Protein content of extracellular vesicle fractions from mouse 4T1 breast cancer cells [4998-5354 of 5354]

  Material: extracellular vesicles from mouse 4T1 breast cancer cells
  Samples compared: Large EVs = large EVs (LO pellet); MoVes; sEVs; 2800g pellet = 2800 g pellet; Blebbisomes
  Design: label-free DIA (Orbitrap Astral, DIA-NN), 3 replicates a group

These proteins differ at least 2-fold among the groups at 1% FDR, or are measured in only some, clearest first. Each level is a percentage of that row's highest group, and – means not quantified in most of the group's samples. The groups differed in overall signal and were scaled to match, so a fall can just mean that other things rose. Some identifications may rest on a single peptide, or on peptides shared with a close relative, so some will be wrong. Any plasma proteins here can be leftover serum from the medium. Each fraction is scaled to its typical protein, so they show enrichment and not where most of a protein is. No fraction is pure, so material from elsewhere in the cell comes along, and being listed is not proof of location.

Gene,Description,Large EVs,MoVes,sEVs,2800g pellet,Blebbisomes
Trio,Triple functional domain protein,61,55,82,38,100
Arfip2,Arfaptin-2,100,–,37,66,89
Trmt112,Multifunctional methyltransferase subunit TRM112-like protein,66,57,42,41,100
Cmpk2,"UMP-CMP kinase 2, mitochondrial",100,27,67,43,32
Rc3h1,Roquin-1,100,–,39,99,63
Sec22b,Vesicle-trafficking protein SEC22b,83,81,44,100,66
Slc43a2,Large neutral amino acids transporter small subunit 4,41,45,100,77,–
Pds5a,Sister chromatid cohesion protein PDS5 homolog A,66,–,100,45,64
Idi1,Isopentenyl-diphosphate Delta-isomerase 1,72,68,49,64,100
Rfx3,Transcription factor RFX3,42,–,57,67,100
Rcl1,RNA 3'-terminal phosphate cyclase-like protein,66,–,100,45,90
Vwa2,von Willebrand factor A domain-containing protein 2,35,–,100,42,–
Inpp5k,Inositol polyphosphate 5-phosphatase K,36,48,–,100,31
Unc119b,Protein unc-119 homolog B,99,57,100,38,59
Otud7b,OTU domain-containing protein 7B,72,48,100,41,57
Ccdc9,Coiled-coil domain-containing protein 9,44,–,–,100,100
Ehmt1,Histone-lysine N-methyltransferase EHMT1,35,–,100,29,44
Cmtr2,Cap-specific mRNA (nucleoside-2'-O-)-methyltransferase 2,60,–,100,31,30
Efl1,Elongation factor-like GTPase 1,100,65,64,44,37
S1pr2,Sphingosine 1-phosphate receptor 2,41,97,61,100,47
Usp30,Ubiquitin carboxyl-terminal hydrolase 30,35,–,–,100,–
Ocrl,Inositol polyphosphate 5-phosphatase OCRL,92,–,100,48,51
Ccs,Copper chaperone for superoxide dismutase,100,67,47,68,73
Pard6b,Partitioning defective 6 homolog beta,100,64,42,43,58
Dynlt3,Dynein light chain Tctex-type 3,100,–,42,49,38
Ints9,Integrator complex subunit 9,68,–,100,44,46
Gvin1,Interferon-induced very large GTPase 1,37,–,100,–,82
Pum2,Pumilio homolog 2,88,–,74,48,100
Rbpj,Recombining binding protein suppressor of hairless,95,42,100,79,41
Bag1,BAG family molecular chaperone regulator 1,100,30,47,69,53
Ifi203,Interferon-activable protein 203,80,–,100,64,43
Ank1,Ankyrin-1,100,–,31,61,–
Bclaf1,Bcl-2-associated transcription factor 1,100,–,96,70,47
Rad51b,DNA repair protein RAD51 homolog 2,36,–,100,–,–
Erc1,ELKS/Rab6-interacting/CAST family member 1,52,67,41,45,100
Hs6st1,Heparan-sulfate 6-O-sulfotransferase 1,40,66,100,40,77
Znrf2,E3 ubiquitin-protein ligase ZNRF2,66,–,100,41,31
Ccdc85c,Coiled-coil domain-containing protein 85C,50,56,74,32,100
Matr3,Matrin-3,60,–,100,42,63
Il13ra1,Interleukin-13 receptor subunit alpha-1,57,57,100,90,42
Cdc40,Pre-mRNA-processing factor 17,49,–,100,49,43
Hdac7,Histone deacetylase 7,100,–,90,48,–
Tmem94,Transmembrane protein 94,75,48,40,53,100
Jup,Junction plakoglobin,64,86,100,41,57
Prkd2,Serine/threonine-protein kinase D2,100,–,50,33,53
Yy1,Transcriptional repressor protein YY1,100,–,76,42,34
Atg16l1,Autophagy-related protein 16-1,60,–,33,59,100
Cxcr3,C-X-C chemokine receptor type 3,41,–,100,75,–
Ubap2l,Ubiquitin-associated protein 2-like,73,–,43,38,100
Fam89b,Leucine repeat adapter protein 25,38,–,100,–,43
Hexd,Hexosaminidase D,100,–,–,57,36
Ttc7a,Tetratricopeptide repeat protein 7A,78,58,100,39,47
Nhp2,H/ACA ribonucleoprotein complex subunit 2,50,–,63,100,38
Exosc6,Exosome complex component MTR3,100,31,61,84,43
Shroom2,Protein Shroom2,94,77,48,54,100
Larp4,La-related protein 4,93,–,40,44,100
Bud31,Protein BUD31 homolog,100,35,65,56,53
Pold2,DNA polymerase delta subunit 2,100,–,99,45,37
Arhgap10,Rho GTPase-activating protein 10,100,–,53,48,43
Orc5,Origin recognition complex subunit 5,42,–,100,–,50
Agap1,"Arf-GAP with GTPase, ANK repeat and PH domain-containing protein 1",67,100,68,54,34
Trpc4ap,Short transient receptor potential channel 4-associated protein,47,–,52,44,100
Rbm28,RNA-binding protein 28,71,–,100,33,81
Fbxl8,F-box/LRR-repeat protein 8,100,–,50,37,45
Usf1,Upstream stimulatory factor 1,30,–,–,100,–
Grcc10,Protein C10,95,42,100,70,44
Syne2,Nesprin-2,98,75,59,100,35
Scaf4,SR-related and CTD-associated factor 4,69,–,63,39,100
Pwp1,Periodic tryptophan protein 1 homolog,61,49,100,100,53
Gclc,Glutamate--cysteine ligase catalytic subunit,100,43,79,86,58
Dhx36,ATP-dependent DNA/RNA helicase DHX36,74,40,100,46,75
Ssbp2,Single-stranded DNA-binding protein 2,40,–,100,49,–
Msantd2,Myb/SANT-like DNA-binding domain-containing protein 2,91,–,57,100,43
Arhgap12,Rho GTPase-activating protein 12,99,71,100,41,73
Sorbs1,Sorbin and SH3 domain-containing protein 1,65,58,40,32,100
Wbp2,WW domain-binding protein 2,51,50,100,47,54
Ramac,RNA guanine-N7 methyltransferase activating subunit,100,–,33,47,–
Tsc22d4,TSC22 domain family protein 4,66,100,35,69,56
Raver1,Ribonucleoprotein PTB-binding 1,100,–,96,38,88
Dohh,Deoxyhypusine hydroxylase,38,100,46,30,63
Rps6ka4,Ribosomal protein S6 kinase alpha-4,31,100,60,58,37
Brd3,Bromodomain-containing protein 3,34,–,100,54,36
Phospho1,Phosphoethanolamine/phosphocholine phosphatase,23,–,100,–,22
G6pc3,Glucose-6-phosphatase 3,47,50,–,100,100
Exosc3,Exosome complex component RRP40,100,72,87,35,61
Slc22a4,Solute carrier family 22 member 4,78,32,100,61,65
Dck,Deoxycytidine kinase,39,–,100,–,–
Atp2c1,Calcium-transporting ATPase type 2C member 1,39,46,91,69,100
Tmem254,Transmembrane protein 254,32,100,–,92,54
Sec14l1,SEC14-like protein 1,75,47,100,47,96
Itsn1,Intersectin-1,100,50,64,61,49
Ogfr,Opioid growth factor receptor,79,–,41,100,61
Lancl3,LanC-like protein 3,100,–,96,46,55
Nelfb,Negative elongation factor B,97,–,100,82,43
Coro2a,Coronin-2A,100,80,70,45,76
Pin4,Peptidyl-prolyl cis-trans isomerase NIMA-interacting 4,67,95,89,45,100
Lsm3,U6 snRNA-associated Sm-like protein LSm3,100,36,50,83,99
Arl2bp,ADP-ribosylation factor-like protein 2-binding protein,100,37,38,79,77
Abca2,ATP-binding cassette sub-family A member 2,93,100,36,65,37
Oard1,ADP-ribose glycohydrolase OARD1,57,–,100,32,–
Rrp12,RRP12-like protein,57,63,81,31,100
Rsl24d1,Probable ribosome biogenesis protein RLP24,39,–,100,78,–
Flt1,Vascular endothelial growth factor receptor 1,49,–,100,58,–
Med4,Mediator of RNA polymerase II transcription subunit 4,43,–,100,46,–
Lig3,DNA ligase 3,61,66,100,37,87
Lztfl1,Leucine zipper transcription factor-like protein 1,89,33,59,100,79
Chi3l1,Chitinase-3-like protein 1,36,–,–,100,–
Nemf,Ribosome quality control complex subunit NEMF,100,36,53,51,67
Pde6d,"Retinal rod rhodopsin-sensitive cGMP 3',5'-cyclic phosphodiesterase subunit delta",82,85,100,42,58
Cog8,Conserved oligomeric Golgi complex subunit 8,87,–,45,100,60
Tmem50a,Transmembrane protein 50A,48,89,45,85,100
Ctnna2,Catenin alpha-2,–,–,100,34,–
Sapcd2,Suppressor APC domain-containing protein 2,42,–,100,–,76
Riok3,Serine/threonine-protein kinase RIO3,100,–,65,34,35
Flcn,Folliculin,42,58,100,42,45
Spag1,Sperm-associated antigen 1,100,93,71,52,32
Tsen34,tRNA-splicing endonuclease subunit Sen34,77,–,95,40,100
Eef2k,Eukaryotic elongation factor 2 kinase,100,–,53,42,36
Pi4kb,Phosphatidylinositol 4-kinase beta,100,–,36,53,44
Tmem219,Insulin-like growth factor-binding protein 3 receptor,–,100,–,43,–
Dok1,Docking protein 1,41,–,100,43,80
Adissp,Adipose-secreted signaling protein,100,52,54,72,47
Paxbp1,PAX3- and PAX7-binding protein 1,61,–,100,40,34
Tprkb,EKC/KEOPS complex subunit Tprkb,–,–,100,32,–
Mid2,Probable E3 ubiquitin-protein ligase MID2,68,–,100,40,49
Saal1,Protein SAAL1,100,–,78,48,50
Rab30,Ras-related protein Rab-30,96,–,100,32,87
Fbxo22,F-box only protein 22,92,–,100,75,44
Snu13,NHP2-like protein 1,70,–,79,100,58
Pik3cb,"Phosphatidylinositol 4,5-bisphosphate 3-kinase catalytic subunit beta isoform",100,–,93,42,52
Trmt11,tRNA (guanine(10)-N(2))-methyltransferase TRMT11,62,100,63,45,99
Spag7,Sperm-associated antigen 7,45,79,45,39,100
Cpsf4,Cleavage and polyadenylation specificity factor subunit 4,74,–,100,45,–
Dmd,Dystrophin,64,37,100,51,91
Pop5,Ribonuclease P/MRP protein subunit POP5,39,–,100,61,–
Zfand1,AN1-type zinc finger protein 1,61,56,39,84,100
Nudt2,Bis(5'-nucleosyl)-tetraphosphatase [asymmetrical],94,74,77,50,100
Aak1,AP2-associated protein kinase 1,74,–,63,100,42
Nadsyn1,Glutamine-dependent NAD(+) synthetase,73,–,44,100,52
Rfc5,Replication factor C subunit 5,89,–,85,39,100
Gpn1,GPN-loop GTPase 1,47,–,100,50,41
Tut4,Terminal uridylyltransferase 4,100,–,36,–,97
Ube2h,Ubiquitin-conjugating enzyme E2 H,100,46,96,64,62
Ripk4,Receptor-interacting serine/threonine-protein kinase 4,45,–,100,–,–
Ift27,Intraflagellar transport protein 27 homolog,100,–,–,68,36
Gosr1,Golgi SNAP receptor complex member 1,46,59,47,100,52
Mfsd14b,Hippocampus abundant transcript-like protein 1,42,100,63,100,66
Hs1bp3,HCLS1-binding protein 3,100,–,55,37,40
Rbsn,Rabenosyn-5,100,–,43,36,41
Ntng2,Netrin-G2,40,–,100,64,–
Cpsf1,Cleavage and polyadenylation specificity factor subunit 1,75,37,100,53,36
Riox1,Ribosomal oxygenase 1,43,–,100,83,–
Ubr1,E3 ubiquitin-protein ligase UBR1,100,78,84,72,47
Prag1,Inactive tyrosine-protein kinase PRAG1,79,–,100,35,72
Ikbkg,NF-kappa-B essential modulator,77,–,100,43,83
C9orf72,Guanine nucleotide exchange factor C9orf72 homolog,100,–,37,66,91
Srrm1,Serine/arginine repetitive matrix protein 1,38,–,100,69,45
Cluh,Clustered mitochondria protein homolog,100,43,100,78,98
Tp53bp1,TP53-binding protein 1,82,–,100,70,34
Ankrd13a,Ankyrin repeat domain-containing protein 13A,43,35,100,35,40
Micall2,MICAL-like protein 2,87,47,100,47,67
Peak1,Inactive tyrosine-protein kinase PEAK1,80,–,100,49,42
Hsbp1,Heat shock factor-binding protein 1,100,66,34,100,53
Fanci,Fanconi anemia group I protein homolog,40,–,100,–,–
Cstf1,Cleavage stimulation factor subunit 1,85,–,100,63,42
Fhl1,Four and a half LIM domains protein 1,47,–,100,–,–
Rap1gap,Rap1 GTPase-activating protein 1,100,–,95,40,44
Tia1,Cytotoxic granule associated RNA binding protein TIA1,100,–,56,83,38
Xiap,E3 ubiquitin-protein ligase XIAP,100,82,88,73,39
Anks1a,Ankyrin repeat and SAM domain-containing protein 1A,70,–,86,45,100
Gak,Cyclin-G-associated kinase,100,46,74,54,61
Sergef,Secretion-regulating guanine nucleotide exchange factor,100,–,62,67,39
Bin3,Bridging integrator 3,44,–,33,52,100
Nek7,Serine/threonine-protein kinase Nek7,81,73,96,44,100
Trim26,Tripartite motif-containing protein 26,100,–,56,93,50
Ntaq1,Protein N-terminal glutamine amidohydrolase,100,89,89,86,48
Q9CRC3,UPF0235 protein C15orf40 homolog,34,100,44,54,55
Rnf20,E3 ubiquitin-protein ligase BRE1A,56,–,100,51,40
Thg1l,Probable tRNA(His) guanylyltransferase,64,64,44,64,100
Btc,Probetacellulin,39,56,100,33,39
Mindy3,Ubiquitin carboxyl-terminal hydrolase MINDY-3,79,58,100,46,59
Pah,Phenylalanine-4-hydroxylase,41,–,100,–,–
Ik,Protein Red,100,–,96,40,51
Iqgap2,Ras GTPase-activating-like protein IQGAP2,50,–,100,38,–
Ciao3,Cytosolic iron-sulfur assembly component 3,100,–,41,49,34
Ubr2,E3 ubiquitin-protein ligase UBR2,100,46,73,85,68
Pskh1,Serine/threonine-protein kinase H1,41,–,100,–,–
N4bp3,NEDD4-binding protein 3,37,–,100,–,57
Afg2a,ATPase family gene 2 protein homolog A,100,–,70,41,84
Gpkow,G-patch domain and KOW motifs-containing protein,100,–,62,46,52
Ube2o,(E3-independent) E2 ubiquitin-conjugating enzyme UBE2O,93,48,100,69,78
Rabep1,Rab GTPase-binding effector protein 1,100,–,49,79,51
Nip7,60S ribosome subunit biogenesis protein NIP7 homolog,54,–,48,38,100
QNG1,Queuosine 5'-phosphate N-glycosylase/hydrolase,–,–,100,–,40
Parg,Poly(ADP-ribose) glycohydrolase,93,–,100,86,48
Unc13d,Protein unc-13 homolog D,88,100,58,35,60
Drap1,Dr1-associated corepressor,49,–,45,100,39
Dalrd3,DALR anticodon-binding domain-containing protein 3,100,–,55,38,58
Exosc10,Exosome complex component 10,84,–,100,44,69
Pgghg,Protein-glucosylgalactosylhydroxylysine glucosidase,61,100,43,98,39
Fbxo45,F-box/SPRY domain-containing protein 1,62,–,100,42,39
Tmem106a,Transmembrane protein 106A,51,100,89,77,48
Lrch4,Leucine-rich repeat and calponin homology domain-containing protein 4,50,55,39,45,100
Mfn2,Mitofusin-2,45,–,–,95,100
Anpep,Aminopeptidase N,40,–,100,–,72
Stx3,Syntaxin-3,59,89,100,51,44
Ep300,Histone acetyltransferase p300,82,–,100,63,45
Dbi,Acyl-CoA-binding protein,84,100,72,47,68
Bcas2,Pre-mRNA-splicing factor SPF27,77,–,100,38,53
Zc3hav1l,Zinc finger CCCH-type antiviral protein 1-like,47,–,100,–,36
Dgkz,Diacylglycerol kinase zeta,100,–,39,63,90
Rab6b,Ras-related protein Rab-6B,95,39,86,100,51
Top3b,DNA topoisomerase 3-beta-1,100,–,54,98,46
Casp1,Caspase-1,63,–,100,–,41
Plin3,Perilipin-3,70,42,61,100,92
Eef1akmt2,EEF1A lysine methyltransferase 2,100,–,87,55,41
Zdhhc3,Palmitoyltransferase ZDHHC3,42,63,80,100,–
Tcaf1,TRPM8 channel-associated factor 1,38,–,67,–,100
Prkcb,Protein kinase C beta type,100,–,36,–,–
Pitpnm1,Membrane-associated phosphatidylinositol transfer protein 1,100,–,46,50,51
Tpd52l1,Tumor protein D53,86,–,50,100,54
Ccdc6,Coiled-coil domain-containing protein 6,92,72,40,100,43
Ube2f,NEDD8-conjugating enzyme UBE2F,97,–,100,37,76
Mapkap1,Target of rapamycin complex 2 subunit MAPKAP1,90,57,100,37,64
Bgn,Biglycan,40,–,83,100,–
Nup160,Nuclear pore complex protein Nup160,42,–,60,75,100
Znf638,Zinc finger protein 638,100,–,70,67,43
Zc3h18,Zinc finger CCCH domain-containing protein 18,100,–,37,45,–
Pklr,Pyruvate kinase PKLR,–,36,100,–,–
Cmbl,Carboxymethylenebutenolidase homolog,–,–,100,–,42
Nipa1,Magnesium transporter NIPA1,40,82,80,100,86
Nkiras2,NF-kappa-B inhibitor-interacting Ras-like protein 2,85,–,100,39,51
Ddx54,ATP-dependent RNA helicase DDX54,52,–,47,41,100
Ttc7b,Tetratricopeptide repeat protein 7B,100,–,78,42,75
Rab19,Ras-related protein Rab-19,100,–,56,39,–
Dzip3,E3 ubiquitin-protein ligase DZIP3,41,–,43,–,100
Coa7,Cytochrome c oxidase assembly factor 7,–,61,–,–,100
Klhdc4,Kelch domain-containing protein 4,75,45,100,69,65
Scfd2,Sec1 family domain-containing protein 2,44,100,41,37,45
Kif20b,Kinesin-like protein KIF20B,100,83,50,52,87
Twf2,Twinfilin-2,76,100,48,48,66
Ppp1r13l,RelA-associated inhibitor,100,44,75,50,96
Prkaa2,5'-AMP-activated protein kinase catalytic subunit alpha-2,–,–,43,–,100
Med18,Mediator of RNA polymerase II transcription subunit 18,78,–,100,45,–
Nadk,NAD kinase,78,72,49,52,100
Wdr91,WD repeat-containing protein 91,73,50,100,44,64
Rcor1,REST corepressor 1,85,–,100,64,40
Tiam1,Rho guanine nucleotide exchange factor TIAM1,42,55,100,–,100
Il17ra,Interleukin-17 receptor A,45,51,100,48,44
Selenoo,"Protein adenylyltransferase SelO, mitochondrial",40,–,–,–,100
Gstm2,Glutathione S-transferase Mu 2,100,54,47,93,48
Hmmr,Hyaluronan mediated motility receptor,100,45,44,57,74
Appl2,DCC-interacting protein 13-beta,94,–,95,41,100
Snx16,Sorting nexin-16,100,–,59,42,73
Patj,InaD-like protein,59,100,68,44,49
Rabl6,Rab-like protein 6,100,–,47,67,44
Cdv3,Protein CDV3,68,45,100,52,56
Sh3bp5l,SH3 domain-binding protein 5-like,68,–,56,100,39
Scrn1,Secernin-1,95,–,100,43,93
Urm1,Ubiquitin-related modifier 1,100,–,68,–,39
Mterf1b,"Transcription termination factor 1b, mitochondrial",–,49,–,–,100
Tti1,TELO2-interacting protein 1 homolog,97,–,43,100,43
Smyd3,Histone-lysine N-methyltransferase SMYD3,68,–,39,–,100
Vamp4,Vesicle-associated membrane protein 4,48,100,98,59,66
Mtr,Methionine synthase,40,–,100,–,–
Borcs5,BLOC-1-related complex subunit 5,100,–,42,75,45
Phyhd1,Phytanoyl-CoA dioxygenase domain-containing protein 1,100,–,44,77,–
Acap1,"Arf-GAP with coiled-coil, ANK repeat and PH domain-containing protein 1",100,–,51,56,41
Egln1,Egl nine homolog 1,93,–,100,47,87
Nelfcd,Negative elongation factor D,85,–,100,49,94
Rbm22,Pre-mRNA-splicing factor RBM22,100,–,55,61,49
Mfap3,Microfibril-associated glycoprotein 3,64,100,74,50,42
Leng8,Leukocyte receptor cluster member 8 homolog,54,–,100,44,–
Leprot,Leptin receptor gene-related protein,39,100,54,60,65
Tbcel,Tubulin-specific chaperone cofactor E-like protein,43,–,100,–,–
Casp8,Caspase-8,100,67,55,46,62
Map3k7,Mitogen-activated protein kinase kinase kinase 7,100,–,100,47,52
Rfx1,MHC class II regulatory factor RFX1,63,–,61,100,49
Trappc6a,Trafficking protein particle complex subunit 6A,73,100,77,49,75
Hmbs,Porphobilinogen deaminase,100,–,55,48,47
Homer1,Homer protein homolog 1,77,–,100,76,42
Kif21a,Kinesin-like protein KIF21A,93,–,100,49,–
Cttnbp2nl,CTTNBP2 N-terminal-like protein,88,41,57,100,87
Strn4,Striatin-4,90,40,70,100,72
Cdc26,Anaphase-promoting complex subunit CDC26,43,–,100,81,–
Fgd3,"FYVE, RhoGEF and PH domain-containing protein 3",100,–,63,41,97
Zswim3,Zinc finger SWIM domain-containing protein 3,40,–,100,–,–
Sec14l2,SEC14-like protein 2,100,48,54,48,46
Ints11,Integrator complex subunit 11,47,–,100,–,46
Omd,Osteomodulin,–,–,100,47,–
Map3k4,Mitogen-activated protein kinase kinase kinase 4,83,51,100,41,57
Prkaca,cAMP-dependent protein kinase catalytic subunit alpha,100,–,42,47,68
Wdr59,GATOR2 complex protein WDR59,43,–,100,54,87
Stag1,Cohesin subunit SA-1,74,–,90,100,45
Gins2,DNA replication complex GINS protein PSF2,42,–,51,100,–
Fnbp4,Formin-binding protein 4,100,–,52,68,45
Rbm15,RNA-binding protein 15,100,–,73,46,98
Rbpms,RNA-binding protein with multiple splicing,42,–,100,–,–
Zfp36l2,mRNA decay activator protein ZFP36L2,65,–,78,100,44
Ngef,Ephexin-1,100,–,68,42,49
Tdrd7,Tudor domain-containing protein 7,85,43,68,53,100
Snx15,Sorting nexin-15,100,–,44,–,70
Tbc1d23,TBC1 domain family member 23,100,–,43,63,58
Gprasp1,G-protein coupled receptor-associated sorting protein 1,47,–,100,–,–
Il23a,Interleukin-23 subunit alpha,100,81,80,84,43
Padi3,Protein-arginine deiminase type-3,100,–,62,47,–
Cnot7,CCR4-NOT transcription complex subunit 7,97,–,92,100,43
Phykpl,5-phosphohydroxy-L-lysine phospho-lyase,95,–,100,65,43
Ubl5,Ubiquitin-like protein 5,45,–,100,–,69
Akap8l,A-kinase anchor protein 8-like,49,–,100,86,–
Ythdf1,YTH domain-containing family protein 1,100,–,55,44,81
Tjp3,Tight junction protein ZO-3,85,–,100,47,65
Vps39,Vam6/Vps39-like protein,84,46,73,61,100
Hif1an,Hypoxia-inducible factor 1-alpha inhibitor,62,51,100,44,71
Prmt3,Protein arginine N-methyltransferase 3,91,–,100,44,91
Rad23a,UV excision repair protein RAD23 homolog A,89,100,45,86,71
Qrich1,Transcriptional regulator QRICH1,100,43,96,62,73
Katnb1,Katanin p80 WD40 repeat-containing subunit B1,100,–,74,46,51
Helz,Probable helicase with zinc finger domain,100,–,82,63,47
Rcbtb1,RCC1 and BTB domain-containing protein 1,100,–,46,71,46
Rrp1,Ribosomal RNA processing protein 1 homolog A,45,–,62,100,60
Ube2r2,Ubiquitin-conjugating enzyme E2 R2,100,49,51,55,71
Rint1,RAD50-interacting protein 1,100,–,49,70,75
Tbc1d24,TBC1 domain family member 24,100,–,90,72,50
Rprd1a,Regulation of nuclear pre-mRNA domain-containing protein 1A,100,–,49,56,–
Yrdc,Threonylcarbamoyl-AMP synthase,66,76,68,47,100
Irf2bp2,Interferon regulatory factor 2-binding protein 2,100,–,47,79,–
Wdr33,pre-mRNA 3' end processing protein WDR33,46,–,100,48,–
Glrx,Glutaredoxin-1,100,62,62,71,49
Hmgb3,High mobility group protein B3,82,–,73,100,47
Cryl1,Lambda-crystallin homolog,100,–,48,47,–
Mbd2,Methyl-CpG-binding domain protein 2,57,–,100,47,–
Abcc5,ATP-binding cassette sub-family C member 5,61,61,47,54,100
Ctnnal1,Alpha-catulin,60,–,100,47,56
Pla1a,Phospholipase A1 member A,51,–,100,48,–
Lipe,Hormone-sensitive lipase,100,–,49,–,–
Smap1,Stromal membrane-associated protein 1,87,100,49,66,69
Eepd1,Endonuclease/exonuclease/phosphatase family domain-containing protein 1,69,47,100,53,77
Ttc39c,Tetratricopeptide repeat protein 39C,62,47,100,51,78
Cpsf7,Cleavage and polyadenylation specificity factor subunit 7,81,–,100,52,49
Setd7,Histone-lysine N-methyltransferase SETD7,100,87,94,51,49
Zfhx4,Zinc finger homeobox protein 4,–,–,56,–,100
Wrnip1,ATPase WRNIP1,48,–,100,–,–
Son,Protein SON,50,–,100,81,81
H2-Eb1,"H-2 class II histocompatibility antigen, E-S beta chain",–,–,–,63,100
Chmp7,Charged multivesicular body protein 7,82,–,100,70,63
Phf5a,PHD finger-like domain-containing protein 5A,80,–,76,100,56
H2-Aa,"H-2 class II histocompatibility antigen, A-K alpha chain",–,–,–,–,100
Uba1y,Ubiquitin-like modifier-activating enzyme 1 Y,–,–,–,–,100
H2-Ab1,"H-2 class II histocompatibility antigen, A-S beta chain",–,–,–,–,100
Acot5,Acyl-coenzyme A thioesterase 5,–,–,–,–,100
Raet1b,Retinoic acid early-inducible protein 1-beta,–,–,100,–,–
Slc16a3,Monocarboxylate transporter 4,–,–,–,–,100
Acan,Aggrecan core protein,–,–,100,–,–
P01786,Ig heavy chain V region MOPC 47A,–,100,–,–,–
Gna14,Guanine nucleotide-binding protein subunit alpha-14,–,–,–,–,100
Hkdc1,Hexokinase HKDC1,–,–,–,100,–